Serum metabolites (HILIC negative mode) in tumor-bearing female C57BL/6J mice fed grain-based chow or purified diets differing in cellulose and inulin

Female C57BL/6J mice carrying subcutaneous B16-OVA melanoma tumors were fed grain-based chow or purified diets with low or high cellulose and different amounts of inulin, then treated with anti-PD-1 or an isotype control antibody. Serum was taken by tail snip the day after the sixth antibody dose. Grain-based chow is made from unrefined plant and fish ingredients, while purified diets use refined components such as casein, oils and starch with defined fibers. Cellulose is an insoluble fiber and inulin is a soluble fiber that gut bacteria ferment.

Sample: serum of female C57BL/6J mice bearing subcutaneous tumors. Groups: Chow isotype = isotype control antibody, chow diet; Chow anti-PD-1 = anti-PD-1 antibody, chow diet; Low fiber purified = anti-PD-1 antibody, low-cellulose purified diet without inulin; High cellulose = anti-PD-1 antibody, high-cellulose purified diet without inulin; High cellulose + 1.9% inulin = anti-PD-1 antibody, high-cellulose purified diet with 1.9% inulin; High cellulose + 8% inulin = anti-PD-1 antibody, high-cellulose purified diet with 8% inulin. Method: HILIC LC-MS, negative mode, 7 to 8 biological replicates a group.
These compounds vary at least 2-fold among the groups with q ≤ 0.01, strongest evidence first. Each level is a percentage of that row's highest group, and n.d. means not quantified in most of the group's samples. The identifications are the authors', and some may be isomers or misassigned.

| compound | Chow isotype | Chow anti-PD-1 | Low fiber purified | High cellulose | High cellulose + 1.9% inulin | High cellulose + 8% inulin |
| --- | --- | --- | --- | --- | --- | --- |
| Equol sulfate | 68 | 100 | <1 | <1 | <1 | <1 |
| Gentisic acid | 93 | 100 | 3 | 3 | 4 | 2 |
| Dihydronaringenin-O-sulfate | 50 | 100 | <1 | <1 | <1 | <1 |
| N-Acetylornithine | 68 | 100 | 4 | 6 | 7 | 17 |
| Indole-3-carboxylic acid-O-sulfate | 89 | 100 | 3 | 3 | 5 | 4 |
| FA 20:5 | 82 | 100 | 6 | 9 | 8 | 7 |
| Cresol sulfate | 5 | 10 | 100 | 100 | 86 | 4 |
| PG 16:0_18:2 | 6 | 9 | 66 | 91 | 100 | 57 |
| 1,6-Anhydroglucose | 79 | 100 | 15 | 15 | 14 | 15 |
| FA 18:4 | 73 | 100 | 12 | 19 | 19 | 13 |
| Ferulic acid 4-sulfate | 64 | 100 | 6 | 11 | 13 | 8 |
| Phenylacetic acid | 100 | 100 | 18 | 19 | 16 | 11 |
| PG 18:2_18:0 | 9 | 13 | 73 | 90 | 100 | 65 |
| Taurodeoxycholic acid | 6 | 9 | 28 | 34 | 52 | 100 |
| DG 15:1_22:4 | 11 | 8 | 70 | 78 | 72 | 100 |
| LPG 18:0 | 7 | 7 | 26 | 71 | 74 | 100 |
| Fucose | 29 | 38 | 91 | 98 | 100 | 79 |
| PG 18:1_18:2 | 9 | 11 | 67 | 87 | 100 | 62 |
| Phenol sulfate | 100 | 83 | 14 | 4 | 9 | 20 |
| PI 18:1_20:4 | 6 | 2 | 7 | 5 | 59 | 100 |
| FA 22:4 | 24 | 32 | 72 | 100 | 93 | 73 |
| 2-Hydroxydecanedioic acid | 97 | 94 | 50 | 100 | 41 | 10 |
| DG 39:5 | 8 | 12 | 22 | 16 | 52 | 100 |
| 6beta-Hydroxycortisol | 6 | 24 | 42 | 82 | 100 | 21 |
| FA 24:6 | 76 | 100 | 23 | 37 | 31 | 23 |
| PG 18:1_16:0 | 11 | 18 | 58 | 76 | 100 | 38 |
| 4-Hydroxybenzoic acid | 70 | 100 | 19 | 14 | 25 | 25 |
| Tetradecanedioic acid | 34 | 31 | 96 | 98 | 100 | 71 |
| FA 22:3 | 29 | 31 | 87 | 100 | 66 | 55 |
| LPE 22:4 | 34 | 43 | 83 | 100 | 82 | 62 |
| N-Acetyl-2-aminoadipic acid | 32 | 35 | 83 | 99 | 100 | 57 |
| PC 22:5/15:0 | 32 | 37 | 100 | 83 | 77 | 70 |
| Aminoadipic acid | 35 | 56 | 77 | 100 | 96 | 60 |
| N-Acetylfucosamine | 87 | 100 | 38 | 81 | 67 | 31 |
| CAR 16:1 | 23 | 25 | 72 | 100 | 58 | 47 |
| PE 36:1 | 29 | 37 | 65 | 69 | 100 | 75 |
| Hippuric acid | 100 | 27 | 18 | 15 | 15 | 12 |
| 2-Methylhippuric acid | 95 | 100 | 71 | 54 | 50 | 31 |
| Myristoleic acid | 24 | 31 | 66 | 100 | 57 | 45 |
| FA 18:3 | 74 | 100 | 22 | 39 | 26 | 25 |
| Neocnidilide | 27 | 26 | 85 | 100 | 65 | 56 |
| FA 21:2 | 25 | 35 | 62 | 95 | 91 | 100 |
| 5,6-Dihydroxy-PGF1a | 62 | 68 | 58 | 100 | 56 | 20 |
| Lysine | 38 | 69 | 82 | 100 | 98 | 53 |
| PC 18:0/20:4 | 20 | 21 | 44 | 62 | 100 | 90 |
| FA 20:4 | 36 | 43 | 72 | 100 | 86 | 62 |
| Corosolic acid | 21 | 52 | 40 | 60 | 64 | 100 |
| 2-Aminobutyric acid | 38 | 57 | 76 | 100 | 74 | 63 |
| 10-Hydroxy-2E-decenoic acid | 75 | 86 | 66 | 100 | 80 | 34 |
| Fumaric acid | 91 | 100 | 59 | 36 | 48 | 52 |
| Corchoionol C 9-glucoside | 86 | 100 | 25 | 58 | 51 | 41 |
| Gabapentin | 71 | 80 | 81 | 100 | 83 | 35 |
| N-Acetylcitrulline | 78 | 100 | 51 | 61 | 65 | 37 |
| PC 16:0/17:1 | 49 | 49 | 96 | 100 | 97 | 79 |
| Tyrosol 4-sulfate | 67 | 100 | 47 | 36 | 61 | 94 |
| 2-Oxoglutaric acid | 100 | 75 | 43 | 30 | 36 | 44 |
| FA 24:5 | 35 | 48 | 78 | 100 | 63 | 43 |
| CAR 14:2 | 31 | 49 | 82 | 100 | 74 | 68 |
| 9-Decenoic acid | 39 | 52 | 70 | 100 | 57 | 53 |
| Cholic acid | 47 | 97 | 56 | 34 | 38 | 100 |
| Malic acid | 85 | 100 | 60 | 46 | 47 | 55 |
| FA 22:6 | 92 | 100 | 40 | 59 | 45 | 43 |
| p-Acetaminobenzaldehyde | 73 | 70 | 71 | 100 | 37 | 23 |
| Dihydroroseoside | 78 | 100 | 68 | 76 | 64 | 23 |
| Hyodeoxycholic acid | 40 | 85 | 100 | 48 | 54 | 81 |
| Hydroxyisocaproic acid | 52 | 48 | 92 | 53 | 67 | 100 |
| Heptanoylglycine | 100 | 78 | 47 | 60 | 37 | 67 |
| N-Acetylglucosamine 6-phosphate | 43 | 61 | 54 | 98 | 100 | 72 |
| N-Acetyltryptophan | 77 | 100 | 60 | 53 | 48 | 58 |
| Vanillin 4-sulfate | 75 | 100 | 57 | 45 | 74 | 96 |
| PI 22:6_18:0 | 68 | 100 | 55 | 43 | 37 | 51 |
| Myristic acid | 38 | 40 | 81 | 100 | 75 | 37 |
| PE 18:1/18:2 | 74 | 100 | 54 | 48 | 51 | 50 |
| LPE 20:1 | 49 | 51 | 99 | 100 | 85 | 67 |
| Trihydroxycoprostanoic acid | 45 | 49 | 57 | 64 | 64 | 100 |

Plant-derived conjugates such as equol sulfate (from soy isoflavones), dihydronaringenin sulfate, ferulic acid sulfate and gentisic acid are high in both chow groups and near baseline in every purified diet, as are the omega-3 fatty acids FA 20:5 and FA 18:4. Cresol sulfate, a bacterial metabolite of tyrosine, is high in the purified diets except the one with 8% inulin, where it is as low as on chow. Only the chow diet has an isotype-control group, and many names are putative library matches, not confirmed identifications.